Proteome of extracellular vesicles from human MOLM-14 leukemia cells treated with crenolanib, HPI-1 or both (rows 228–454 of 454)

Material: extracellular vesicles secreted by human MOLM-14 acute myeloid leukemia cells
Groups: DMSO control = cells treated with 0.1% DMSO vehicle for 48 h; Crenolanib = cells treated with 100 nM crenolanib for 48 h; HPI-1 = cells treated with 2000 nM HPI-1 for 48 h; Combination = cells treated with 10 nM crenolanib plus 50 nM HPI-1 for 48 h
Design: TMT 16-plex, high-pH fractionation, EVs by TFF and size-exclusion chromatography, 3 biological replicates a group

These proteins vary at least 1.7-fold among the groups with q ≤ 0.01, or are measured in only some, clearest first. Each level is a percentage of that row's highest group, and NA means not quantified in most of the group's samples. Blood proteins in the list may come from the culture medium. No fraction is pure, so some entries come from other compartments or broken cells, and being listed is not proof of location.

Beta-2-syntrophin (SNTB2): DMSO control = 73, Crenolanib = 44, HPI-1 = 100, Combination = 44; Receptor-type tyrosine-protein phosphatase epsilon (PTPRE): DMSO control = 100, Crenolanib = 49, HPI-1 = 74, Combination = 56; TBC1 domain family member 15 (TBC1D15): DMSO control = 100, Crenolanib = 50, HPI-1 = 68, Combination = 53; Synaptic vesicle membrane protein VAT-1 homolog-like (VAT1L): DMSO control = 52, Crenolanib = 97, HPI-1 = 73, Combination = 100; DnaJ homolog subfamily C member 7 (DNAJC7): DMSO control = 85, Crenolanib = 54, HPI-1 = 100, Combination = 57; Suppressor of tumorigenicity 14 protein (ST14): DMSO control = 100, Crenolanib = 47, HPI-1 = 72, Combination = 47; Chondroitin sulfate proteoglycan 4 (CSPG4): DMSO control = 100, Crenolanib = 51, HPI-1 = 98, Combination = 60; Basement membrane-specific heparan sulfate proteoglycan core protein (HSPG2): DMSO control = 100, Crenolanib = 50, HPI-1 = 92, Combination = 52; ATP-dependent RNA helicase DDX3X (DDX3X): DMSO control = 100, Crenolanib = 51, HPI-1 = 71, Combination = 53; Caspase-4 (CASP4): DMSO control = 100, Crenolanib = 48, HPI-1 = 71, Combination = 54; Adapter molecule crk (CRK): DMSO control = 95, Crenolanib = 38, HPI-1 = 100, Combination = 59; RNA-binding protein FXR1 (FXR1): DMSO control = 100, Crenolanib = 54, HPI-1 = 54, Combination = 49; Spartin (SPART): DMSO control = 100, Crenolanib = 41, HPI-1 = 76, Combination = 47; Phostensin (PPP1R18): DMSO control = 100, Crenolanib = 45, HPI-1 = 70, Combination = 56; Protein sprouty homolog 2 (SPRY2): DMSO control = 88, Crenolanib = 42, HPI-1 = 100, Combination = 51; Mast cell-expressed membrane protein 1 (MCEMP1): DMSO control = 94, Crenolanib = 46, HPI-1 = 100, Combination = 56; Regulator of microtubule dynamics protein 1 (RMDN1): DMSO control = 52, Crenolanib = 100, HPI-1 = 58, Combination = 89; Disco-interacting protein 2 homolog A (DIP2A): DMSO control = 73, Crenolanib = 50, HPI-1 = 100, Combination = 55; Gasdermin-E (GSDME): DMSO control = 52, Crenolanib = 100, HPI-1 = 61, Combination = 88; Laminin subunit beta-1 (LAMB1): DMSO control = 77, Crenolanib = 50, HPI-1 = 100, Combination = 53; Transmembrane protein 94 (TMEM94): DMSO control = 50, Crenolanib = 100, HPI-1 = 47, Combination = 81; Versican core protein (VCAN): DMSO control = 100, Crenolanib = 36, HPI-1 = 92, Combination = 42; Urokinase plasminogen activator surface receptor (PLAUR): DMSO control = 99, Crenolanib = 47, HPI-1 = 100, Combination = 48; Ras GTPase-activating protein 3 (RASA3): DMSO control = 100, Crenolanib = 54, HPI-1 = 81, Combination = 60; Tyrosine-protein kinase Lyn (LYN): DMSO control = 100, Crenolanib = 51, HPI-1 = 79, Combination = 54; Vacuolar protein sorting-associated protein 4A (VPS4A): DMSO control = 88, Crenolanib = 53, HPI-1 = 100, Combination = 52; DnaJ homolog subfamily A member 4 (DNAJA4): DMSO control = 89, Crenolanib = 50, HPI-1 = 100, Combination = 53; Alpha-1,3-mannosyl-glycoprotein 2-beta-N-acetylglucosaminyltransferase (MGAT1): DMSO control = 66, Crenolanib = 47, HPI-1 = 100, Combination = 55; Small ribosomal subunit protein eS24 (RPS24): DMSO control = 100, Crenolanib = 60, HPI-1 = 47, Combination = 57; Ras-related GTP-binding protein A (RRAGA): DMSO control = 51, Crenolanib = 100, HPI-1 = 54, Combination = 96.
Structural maintenance of chromosomes protein 2 (SMC2): DMSO control = 100, Crenolanib = 54, HPI-1 = 62, Combination = 53; Large ribosomal subunit protein uL18 (RPL5): DMSO control = 100, Crenolanib = 49, HPI-1 = 44, Combination = 53; Calpain-7 (CAPN7): DMSO control = 80, Crenolanib = 48, HPI-1 = 100, Combination = 56; Protein phosphatase 1 regulatory subunit 16A (PPP1R16A): DMSO control = 100, Crenolanib = 46, HPI-1 = 98, Combination = 61; Cyclin-dependent kinase 1 (CDK1): DMSO control = 100, Crenolanib = 48, HPI-1 = 74, Combination = 54; Tyrosine-protein kinase receptor UFO (AXL): DMSO control = 83, Crenolanib = 47, HPI-1 = 100, Combination = 60; ATP-binding cassette sub-family F member 2 (ABCF2): DMSO control = 100, Crenolanib = 47, HPI-1 = 59, Combination = 46; Copine-8 (CPNE8/CPNE5): DMSO control = 100, Crenolanib = 50, HPI-1 = 87, Combination = 58; Na(+)/H(+) exchange regulatory cofactor NHE-RF2 (NHERF2): DMSO control = 100, Crenolanib = 51, HPI-1 = 75, Combination = 58; Protein phosphatase 1 regulatory subunit 12C (PPP1R12C): DMSO control = 90, Crenolanib = 48, HPI-1 = 100, Combination = 57; EH domain-containing protein 2 (EHD2): DMSO control = 100, Crenolanib = 46, HPI-1 = 68, Combination = 53; Heterogeneous nuclear ribonucleoprotein D0 (HNRNPD): DMSO control = 61, Crenolanib = 100, HPI-1 = 57, Combination = 91; Prostaglandin E synthase 2 (PTGES2): DMSO control = 54, Crenolanib = 100, HPI-1 = 63, Combination = 89; CD9 antigen (CD9): DMSO control = 61, Crenolanib = 43, HPI-1 = 100, Combination = 43; Heterogeneous nuclear ribonucleoprotein A3 (HNRNPA3): DMSO control = 85, Crenolanib = 100, HPI-1 = 53, Combination = 86; Tetraspanin-14 (TSPAN14): DMSO control = 73, Crenolanib = 54, HPI-1 = 100, Combination = 57; Sodium-coupled neutral amino acid symporter 1 (SLC38A1): DMSO control = 100, Crenolanib = 55, HPI-1 = 77, Combination = 60; Replication protein A 32 kDa subunit (RPA2): DMSO control = 51, Crenolanib = 100, HPI-1 = 52, Combination = 79; Selenide, water dikinase 1 (SEPHS1): DMSO control = 50, Crenolanib = 100, HPI-1 = 65, Combination = 86; Squalene synthase (FDFT1): DMSO control = 100, Crenolanib = 55, HPI-1 = 68, Combination = 51; SH2/SH3 adapter protein NCK1 (NCK1): DMSO control = 71, Crenolanib = 53, HPI-1 = 100, Combination = 55; Telomere length regulation protein TEL2 homolog (TELO2): DMSO control = 100, Crenolanib = 49, HPI-1 = 70, Combination = 60; Protein NDRG3 (NDRG3): DMSO control = 56, Crenolanib = 100, HPI-1 = 80, Combination = 98; Eukaryotic translation initiation factor 4H (EIF4H): DMSO control = 98, Crenolanib = 56, HPI-1 = 100, Combination = 64; CD82 antigen (CD82): DMSO control = 49, Crenolanib = 41, HPI-1 = 100, Combination = 46; Large ribosomal subunit protein eL33 (RPL35A): DMSO control = 100, Crenolanib = 63, HPI-1 = 51, Combination = 61; Complement component C1q receptor (CD93): DMSO control = 89, Crenolanib = 38, HPI-1 = 100, Combination = 43; Structural maintenance of chromosomes protein 4 (SMC4): DMSO control = 100, Crenolanib = 56, HPI-1 = 54, Combination = 53; Docking protein 3 (DOK3): DMSO control = 66, Crenolanib = 48, HPI-1 = 100, Combination = 53; Frizzled-2 (FZD2): DMSO control = 70, Crenolanib = 43, HPI-1 = 100, Combination = 46.
Charged multivesicular body protein 1b (CHMP1B): DMSO control = 100, Crenolanib = 47, HPI-1 = 96, Combination = 55; C-X-C chemokine receptor type 4 (CXCR4): DMSO control = 45, Crenolanib = 100, HPI-1 = 59, Combination = 77; Spastin (SPAST): DMSO control = 84, Crenolanib = 48, HPI-1 = 100, Combination = 56; Procollagen galactosyltransferase 1 (COLGALT1): DMSO control = 79, Crenolanib = 49, HPI-1 = 100, Combination = 58; Amyloid beta precursor like protein 2 (APLP2/APP): DMSO control = 89, Crenolanib = 42, HPI-1 = 100, Combination = 53; Golgin subfamily A member 8N (GOLGA8N/GOLGA8O/GOLGA8R/…): DMSO control = 100, Crenolanib = 54, HPI-1 = 84, Combination = 54; Apoptosis regulator BAX (BAX): DMSO control = 100, Crenolanib = 50, HPI-1 = 81, Combination = 52; Beta-arrestin-2 (ARRB2): DMSO control = 100, Crenolanib = 52, HPI-1 = 93, Combination = 57; Non-receptor tyrosine-protein kinase TYK2 (TYK2): DMSO control = 100, Crenolanib = 51, HPI-1 = 74, Combination = 56; Rho GTPase-activating protein 4 (ARHGAP4): DMSO control = 100, Crenolanib = 53, HPI-1 = 72, Combination = 60; Phospholipid-transporting ATPase IG (ATP11C): DMSO control = 100, Crenolanib = 58, HPI-1 = 91, Combination = 62; ATP-dependent RNA helicase DDX19A (DDX19A/DDX19B): DMSO control = 100, Crenolanib = 58, HPI-1 = 48, Combination = 52; Unconventional myosin-XVIIIa (MYO18A): DMSO control = 100, Crenolanib = 54, HPI-1 = 62, Combination = 55; Ras-related protein Rab-3D (RAB3D): DMSO control = 56, Crenolanib = 100, HPI-1 = 65, Combination = 93; Methionine aminopeptidase 1 (METAP1): DMSO control = 100, Crenolanib = 51, HPI-1 = 71, Combination = 57; BRO1 domain-containing protein BROX (BROX): DMSO control = 73, Crenolanib = 50, HPI-1 = 100, Combination = 57; Large ribosomal subunit protein uL2 (RPL8): DMSO control = 100, Crenolanib = 45, HPI-1 = 46, Combination = 54; Heat shock cognate 71 kDa protein (HSPA8): DMSO control = 80, Crenolanib = 54, HPI-1 = 100, Combination = 59; Myeloperoxidase (MPO): DMSO control = 100, Crenolanib = 29, HPI-1 = 49, Combination = 37; Small ribosomal subunit protein eS4, X isoform (RPS4X): DMSO control = 100, Crenolanib = 71, HPI-1 = 55, Combination = 68; Cleavage and polyadenylation specificity factor subunit 7 (CPSF7): DMSO control = 53, Crenolanib = 100, HPI-1 = 54, Combination = 97; Snurportin-1 (SNUPN): DMSO control = 100, Crenolanib = 47, HPI-1 = 66, Combination = 56; Importin subunit alpha-1 (KPNA2): DMSO control = 83, Crenolanib = 53, HPI-1 = 100, Combination = 60; Pinin (PNN): DMSO control = 44, Crenolanib = 100, HPI-1 = 62, Combination = 95; Cold shock domain-containing protein E1 (CSDE1): DMSO control = 100, Crenolanib = 55, HPI-1 = 70, Combination = 54; Large ribosomal subunit protein uL23 (RPL23A): DMSO control = 75, Crenolanib = 100, HPI-1 = 55, Combination = 88; Large ribosomal subunit protein eL19 (RPL19): DMSO control = 100, Crenolanib = 62, HPI-1 = 52, Combination = 60; Nuclear cap-binding protein subunit 2 (NCBP2): DMSO control = 54, Crenolanib = 100, HPI-1 = 56, Combination = 89; Charged multivesicular body protein 1a (CHMP1A): DMSO control = 100, Crenolanib = 47, HPI-1 = 89, Combination = 51; Pachytene checkpoint protein 2 homolog (TRIP13): DMSO control = 79, Crenolanib = 37, HPI-1 = 100, Combination = 45.
Ras-related GTP-binding protein C (RRAGC/RRAGD): DMSO control = 57, Crenolanib = 100, HPI-1 = 69, Combination = 96; Unconventional myosin-Ib (MYO1B): DMSO control = 100, Crenolanib = 45, HPI-1 = 58, Combination = 53; Protein CIP2A (CIP2A): DMSO control = 100, Crenolanib = 44, HPI-1 = 62, Combination = 58; Vacuolar protein sorting-associated protein 4B (VPS4B): DMSO control = 82, Crenolanib = 56, HPI-1 = 100, Combination = 57; Prostaglandin F2 receptor negative regulator (PTGFRN): DMSO control = 78, Crenolanib = 55, HPI-1 = 100, Combination = 61; Small COPII coat GTPase SAR1A (SAR1A): DMSO control = 57, Crenolanib = 100, HPI-1 = 67, Combination = 86; MOB kinase activator 3A (MOB3A): DMSO control = 91, Crenolanib = 51, HPI-1 = 100, Combination = 57; Casein kinase II subunit alpha (CSNK2A1/CSNK2A3): DMSO control = 95, Crenolanib = 49, HPI-1 = 100, Combination = 64; RING finger and SPRY domain-containing protein 1 (RSPRY1): DMSO control = 100, Crenolanib = 54, HPI-1 = 86, Combination = 62; Vacuolar protein sorting-associated protein 37A (VPS37A): DMSO control = 72, Crenolanib = 45, HPI-1 = 100, Combination = 55; Sorting nexin-3 (SNX3): DMSO control = 100, Crenolanib = 57, HPI-1 = 72, Combination = 61; Kinesin-like protein KIF21B (KIF21B/KIF21A/KIF27/…): DMSO control = 100, Crenolanib = 41, HPI-1 = 88, Combination = 64; Kinase D-interacting substrate of 220 kDa (KIDINS220): DMSO control = 90, Crenolanib = 55, HPI-1 = 100, Combination = 58; Vesicle-associated membrane protein 7 (VAMP7): DMSO control = 100, Crenolanib = 55, HPI-1 = 59, Combination = 61; Large ribosomal subunit protein uL6 (RPL9): DMSO control = 100, Crenolanib = 78, HPI-1 = 50, Combination = 71; Excitatory amino acid transporter 1 (SLC1A3): DMSO control = 100, Crenolanib = 32, HPI-1 = 54, Combination = 40; Casein kinase I isoform gamma-2 (CSNK1G2/CSNK1G3/CSNK1G1): DMSO control = 100, Crenolanib = 57, HPI-1 = 84, Combination = 58; Collagen alpha-1(IX) chain (COL9A1): DMSO control = 65, Crenolanib = 48, HPI-1 = 100, Combination = 46; Endosome-associated-trafficking regulator 1 (ENTR1): DMSO control = 100, Crenolanib = 56, HPI-1 = 99, Combination = 63; Casein kinase II subunit alpha' (CSNK2A2): DMSO control = 100, Crenolanib = 52, HPI-1 = 93, Combination = 64; Ubiquitin carboxyl-terminal hydrolase 11 (USP11): DMSO control = 100, Crenolanib = 58, HPI-1 = 87, Combination = 51; Ras-related protein Rab-20 (RAB20): DMSO control = 100, Crenolanib = 48, HPI-1 = 97, Combination = 63; Docking protein 1 (DOK1): DMSO control = 64, Crenolanib = 53, HPI-1 = 100, Combination = 56; Cation-dependent mannose-6-phosphate receptor (M6PR): DMSO control = 100, Crenolanib = 47, HPI-1 = 59, Combination = 48; Proteasome activator complex subunit 3 (PSME3): DMSO control = 57, Crenolanib = 100, HPI-1 = 67, Combination = 88; Apoptosis-associated speck-like protein containing a CARD (PYCARD): DMSO control = 100, Crenolanib = 44, HPI-1 = 68, Combination = 50; Intercellular adhesion molecule 2 (ICAM2): DMSO control = 100, Crenolanib = 57, HPI-1 = 89, Combination = 60; Prelamin-A/C (LMNA): DMSO control = 55, Crenolanib = 100, HPI-1 = 61, Combination = 94; Heat shock 70 kDa protein 1A (HSPA1A/HSPA1B): DMSO control = 72, Crenolanib = 56, HPI-1 = 100, Combination = 64; BAG family molecular chaperone regulator 5 (BAG5): DMSO control = 74, Crenolanib = 52, HPI-1 = 100, Combination = 57.
Serine/arginine-rich splicing factor 3 (SRSF3): DMSO control = 56, Crenolanib = 100, HPI-1 = 65, Combination = 85; Methylthioribulose-1-phosphate dehydratase (APIP): DMSO control = 51, Crenolanib = 100, HPI-1 = 72, Combination = 98; Tetraspanin-32 (TSPAN32): DMSO control = 69, Crenolanib = 50, HPI-1 = 100, Combination = 58; Lanosterol 14-alpha demethylase (CYP51A1): DMSO control = 100, Crenolanib = 54, HPI-1 = 72, Combination = 53; Neutral amino acid transporter A (SLC1A4): DMSO control = 100, Crenolanib = 58, HPI-1 = 64, Combination = 63; Protein HTATIP2 (HTATIP2): DMSO control = 55, Crenolanib = 100, HPI-1 = 73, Combination = 80; Y-box-binding protein 1 (YBX1): DMSO control = 100, Crenolanib = 72, HPI-1 = 53, Combination = 70; Bcl-2-associated transcription factor 1 (BCLAF1): DMSO control = 54, Crenolanib = 100, HPI-1 = 57, Combination = 87; Leukocyte-associated immunoglobulin-like receptor 1 (LAIR1): DMSO control = 70, Crenolanib = 56, HPI-1 = 100, Combination = 61; Cyclin-dependent kinase 2 (CDK2): DMSO control = 100, Crenolanib = 64, HPI-1 = 72, Combination = 57; Large ribosomal subunit protein eL37 (RPL37): DMSO control = 97, Crenolanib = 100, HPI-1 = 57, Combination = 95; Neurogenic locus notch homolog protein 1 (NOTCH1): DMSO control = 81, Crenolanib = 55, HPI-1 = 100, Combination = 65; Guanine nucleotide-binding protein subunit alpha-12 (GNA12): DMSO control = 100, Crenolanib = 56, HPI-1 = 96, Combination = 56; Apolipoprotein B receptor (APOBR): DMSO control = 64, Crenolanib = 100, HPI-1 = 55, Combination = 92; G-protein coupled receptor family C group 5 member C (GPRC5C): DMSO control = 100, Crenolanib = 52, HPI-1 = 83, Combination = 57; NEDD8-activating enzyme E1 regulatory subunit (NAE1): DMSO control = 57, Crenolanib = 97, HPI-1 = 78, Combination = 100; Pyridoxal-dependent decarboxylase domain-containing protein 1 (PDXDC1/PDXDC2P): DMSO control = 100, Crenolanib = 47, HPI-1 = 62, Combination = 56; Granulocyte-macrophage colony-stimulating factor receptor subunit alpha (CSF2RA): DMSO control = 64, Crenolanib = 55, HPI-1 = 100, Combination = 59; Reduced folate transporter (SLC19A1): DMSO control = 100, Crenolanib = 57, HPI-1 = 85, Combination = 75; Probable ATP-dependent RNA helicase DDX46 (DDX46): DMSO control = 57, Crenolanib = 100, HPI-1 = 63, Combination = 89; F-box/WD repeat-containing protein 11 (FBXW11/BTRC): DMSO control = 69, Crenolanib = 50, HPI-1 = 100, Combination = 58; Sushi domain-containing protein 1 (SUSD1): DMSO control = 67, Crenolanib = 54, HPI-1 = 100, Combination = 59; Small COPII coat GTPase SAR1B (SAR1B): DMSO control = 55, Crenolanib = 100, HPI-1 = 67, Combination = 82; Tyrosine-protein kinase Fyn (FYN): DMSO control = 100, Crenolanib = 55, HPI-1 = 88, Combination = 66; Transmembrane 9 superfamily member 4 (TM9SF4): DMSO control = 100, Crenolanib = 57, HPI-1 = 73, Combination = 59; ATP synthase peripheral stalk subunit b, mitochondrial (ATP5PB): DMSO control = 100, Crenolanib = 43, HPI-1 = 69, Combination = 46; Radixin (RDX): DMSO control = 100, Crenolanib = 55, HPI-1 = 79, Combination = 62; MAM domain-containing protein 2 (MAMDC2): DMSO control = 45, Crenolanib = 74, HPI-1 = 100, Combination = 76; Phospholipid scramblase 3 (PLSCR3): DMSO control = 61, Crenolanib = 63, HPI-1 = 100, Combination = 57; Porphobilinogen deaminase (HMBS): DMSO control = 53, Crenolanib = 100, HPI-1 = 64, Combination = 89.
RNA-binding protein FXR2 (FXR2): DMSO control = 100, Crenolanib = 58, HPI-1 = 61, Combination = 53; Talin-2 (TLN2): DMSO control = 100, Crenolanib = 55, HPI-1 = 60, Combination = 59; Protein phosphatase 1 regulatory inhibitor subunit 16B (PPP1R16B): DMSO control = 65, Crenolanib = 41, HPI-1 = 100, Combination = 63; Transmembrane protein 230 (TMEM230): DMSO control = 100, Crenolanib = 65, HPI-1 = 52, Combination = 77; Tripartite motif-containing protein 26 (TRIM26): DMSO control = 100, Crenolanib = 55, HPI-1 = 94, Combination = 64; Large ribosomal subunit protein eL29 (RPL29): DMSO control = 100, Crenolanib = 78, HPI-1 = 53, Combination = 79; Heterogeneous nuclear ribonucleoprotein A0 (HNRNPA0): DMSO control = 82, Crenolanib = 100, HPI-1 = 55, Combination = 82; N-acetylglucosamine-1-phosphotransferase subunit gamma (GNPTG): DMSO control = 50, Crenolanib = 49, HPI-1 = 100, Combination = 58; Charged multivesicular body protein 4b (CHMP4B): DMSO control = 100, Crenolanib = 53, HPI-1 = 90, Combination = 57; Myosin regulatory light chain 12A (MYL12A/MYL12B/MYL9): DMSO control = 100, Crenolanib = 62, HPI-1 = 57, Combination = 71; Galectin-9 (LGALS9/LGALS9C/LGALS9B): DMSO control = 100, Crenolanib = 58, HPI-1 = 99, Combination = 63; 5'-3' exonuclease PLD3 (PLD3): DMSO control = 54, Crenolanib = 75, HPI-1 = 100, Combination = 70; Charged multivesicular body protein 5 (CHMP5): DMSO control = 100, Crenolanib = 54, HPI-1 = 91, Combination = 64; Complement C1q tumor necrosis factor-related protein 3 (C1QTNF3): DMSO control = 65, Crenolanib = 57, HPI-1 = 100, Combination = 56; Caprin-1 (CAPRIN1): DMSO control = 100, Crenolanib = 54, HPI-1 = 55, Combination = 60; Scavenger receptor cysteine-rich domain-containing protein DMBT1 (DMBT1): DMSO control = 55, Crenolanib = 68, HPI-1 = 100, Combination = 46; Serine/threonine-protein phosphatase 2A regulatory subunit B'' subunit beta (PPP2R3B/PPP2R3A): DMSO control = 92, Crenolanib = 56, HPI-1 = 100, Combination = 64; Activating signal cointegrator 1 complex subunit 3 (ASCC3): DMSO control = 100, Crenolanib = 48, HPI-1 = 70, Combination = 52; SH3KBP1-binding protein 1 (SHKBP1): DMSO control = 100, Crenolanib = 55, HPI-1 = 68, Combination = 63; Clusterin (CLU): DMSO control = 52, Crenolanib = 42, HPI-1 = 100, Combination = 49; Integrin beta-1 (ITGB1): DMSO control = 97, Crenolanib = 56, HPI-1 = 100, Combination = 62; Prohibitin 1 (PHB1): DMSO control = 100, Crenolanib = 51, HPI-1 = 79, Combination = 54; Eukaryotic translation initiation factor 1b (EIF1B/EIF1): DMSO control = 100, Crenolanib = 56, HPI-1 = 73, Combination = 60; Metal cation symporter ZIP14 (SLC39A14): DMSO control = 100, Crenolanib = 50, HPI-1 = 96, Combination = 56; Casein kinase I isoform alpha (CSNK1A1/CSNK1A1L): DMSO control = 94, Crenolanib = 57, HPI-1 = 100, Combination = 57; Fibronectin (FN1): DMSO control = 74, Crenolanib = 56, HPI-1 = 100, Combination = 59; Shootin-1 (SHTN1): DMSO control = 100, Crenolanib = 50, HPI-1 = 94, Combination = 59; Large ribosomal subunit protein uL14 (RPL23): DMSO control = 100, Crenolanib = 67, HPI-1 = 57, Combination = 66; Large ribosomal subunit protein uL29 (RPL35): DMSO control = 100, Crenolanib = 70, HPI-1 = 57, Combination = 70; Zinc transporter ZIP6 (SLC39A6): DMSO control = 100, Crenolanib = 55, HPI-1 = 98, Combination = 63.
Serine/threonine-protein phosphatase 4 regulatory subunit 3A (PPP4R3A): DMSO control = 58, Crenolanib = 100, HPI-1 = 79, Combination = 84; DNA methyltransferase 1-associated protein 1 (DMAP1): DMSO control = 61, Crenolanib = 89, HPI-1 = 46, Combination = 100; E3 ubiquitin-protein ligase NEDD4 (NEDD4): DMSO control = 76, Crenolanib = 56, HPI-1 = 100, Combination = 62; CD276 antigen (CD276): DMSO control = 100, Crenolanib = 47, HPI-1 = 86, Combination = 64; Heme-binding protein 2 (HEBP2): DMSO control = 70, Crenolanib = 100, HPI-1 = 56, Combination = 93; Calmodulin-3 (CALM3/CALM2/CALM1): DMSO control = 100, Crenolanib = 49, HPI-1 = 51, Combination = 48; Ras-related protein M-Ras (MRAS): DMSO control = 100, Crenolanib = 55, HPI-1 = 98, Combination = 77; Vimentin (VIM): DMSO control = 100, Crenolanib = 58, HPI-1 = 71, Combination = 57; Glutamate-rich WD repeat-containing protein 1 (GRWD1): DMSO control = 100, Crenolanib = 61, HPI-1 = 70, Combination = 48; Lysozyme C (LYZ): DMSO control = 100, Crenolanib = 57, HPI-1 = 98, Combination = 57; Solute carrier family 25 member 3 (SLC25A3): DMSO control = 100, Crenolanib = 51, HPI-1 = 81, Combination = 59; Histone H1.5 (H1-5): DMSO control = 96, Crenolanib = 100, HPI-1 = 56, Combination = 75; Semaphorin-4B (SEMA4B): DMSO control = 74, Crenolanib = 64, HPI-1 = 100, Combination = 57; Leucine-rich PPR motif-containing protein, mitochondrial (LRPPRC): DMSO control = 100, Crenolanib = 56, HPI-1 = 65, Combination = 60; Epidermal growth factor receptor substrate 15-like 1 (EPS15L1): DMSO control = 83, Crenolanib = 56, HPI-1 = 100, Combination = 57; Dystrobrevin alpha (DTNA): DMSO control = 100, Crenolanib = 49, HPI-1 = 91, Combination = 50; Heterogeneous nuclear ribonucleoprotein D-like (HNRNPDL): DMSO control = 83, Crenolanib = 100, HPI-1 = 58, Combination = 81; Serine/threonine-protein kinase PRP4 homolog (PRP4K): DMSO control = 57, Crenolanib = 100, HPI-1 = 68, Combination = 84; SCAN domain-containing protein 3 (SCAND3): DMSO control = 100, Crenolanib = 52, HPI-1 = 68, Combination = 63; Serine/threonine-protein phosphatase 2A 65 kDa regulatory subunit A beta isoform (PPP2R1B): DMSO control = 100, Crenolanib = 61, HPI-1 = 85, Combination = 57; Protein transport protein Sec16A (SEC16A): DMSO control = 100, Crenolanib = 52, HPI-1 = 55, Combination = 62; Equilibrative nucleoside transporter 2 (SLC29A2): DMSO control = 100, Crenolanib = 56, HPI-1 = 82, Combination = 62; Serine/arginine repetitive matrix protein 2 (SRRM2): DMSO control = 57, Crenolanib = 100, HPI-1 = 85, Combination = 84; CD151 antigen (CD151): DMSO control = 99, Crenolanib = 59, HPI-1 = 100, Combination = 50; NADH dehydrogenase [ubiquinone] 1 beta subcomplex subunit 6 (NDUFB6): DMSO control = 89, Crenolanib = 64, HPI-1 = 100, Combination = 51; Vigilin (HDLBP): DMSO control = 100, Crenolanib = 63, HPI-1 = 58, Combination = 62; Myosin light polypeptide 6 (MYL6): DMSO control = 100, Crenolanib = 55, HPI-1 = 60, Combination = 54; SRSF protein kinase 1 (SRPK1): DMSO control = 100, Crenolanib = 62, HPI-1 = 66, Combination = 56; Vesicle-associated membrane protein 3 (VAMP3/VAMP2): DMSO control = 100, Crenolanib = 56, HPI-1 = 77, Combination = 62; Eukaryotic translation initiation factor 4B (EIF4B): DMSO control = 100, Crenolanib = 58, HPI-1 = 57, Combination = 57.
Complement component 1 Q subcomponent-binding protein, mitochondrial (C1QBP): DMSO control = 100, Crenolanib = 57, HPI-1 = 68, Combination = 60; Zinc finger ZZ-type and EF-hand domain-containing protein 1 (ZZEF1): DMSO control = 100, Crenolanib = 72, HPI-1 = 53, Combination = 69; Guanine nucleotide exchange factor VAV3 (VAV3): DMSO control = 78, Crenolanib = 57, HPI-1 = 100, Combination = 65; Cytochrome b-c1 complex subunit 1, mitochondrial (UQCRC1): DMSO control = 100, Crenolanib = 55, HPI-1 = 89, Combination = 60; Neurobeachin-like protein 2 (NBEAL2): DMSO control = 68, Crenolanib = 55, HPI-1 = 100, Combination = 62; Hyccin (HYCC1): DMSO control = 100, Crenolanib = 57, HPI-1 = 73, Combination = 64; Prohibitin-2 (PHB2): DMSO control = 100, Crenolanib = 56, HPI-1 = 92, Combination = 65; Semaphorin-3A (SEMA3A): DMSO control = 66, Crenolanib = 57, HPI-1 = 100, Combination = 66; Transgelin (TAGLN): DMSO control = 56, Crenolanib = 74, HPI-1 = 100, Combination = 89; Proteoglycan 4 (PRG4): DMSO control = 53, Crenolanib = 72, HPI-1 = 100, Combination = 74; ADP/ATP translocase 2 (SLC25A5): DMSO control = 100, Crenolanib = 55, HPI-1 = 81, Combination = 62; Programmed cell death protein 4 (PDCD4): DMSO control = 57, Crenolanib = 100, HPI-1 = 54, Combination = 87; NAD(P) transhydrogenase, mitochondrial (NNT): DMSO control = 100, Crenolanib = 56, HPI-1 = 84, Combination = 63; Mannosyl-oligosaccharide glucosidase (MOGS): DMSO control = 75, Crenolanib = 57, HPI-1 = 100, Combination = 63; Signal transducing adapter molecule 1 (STAM): DMSO control = 61, Crenolanib = 59, HPI-1 = 100, Combination = 57; Mevalonate kinase (MVK): DMSO control = 100, Crenolanib = 56, HPI-1 = 59, Combination = 73; Latent-transforming growth factor beta-binding protein 4 (LTBP4): DMSO control = 63, Crenolanib = 70, HPI-1 = 100, Combination = 56.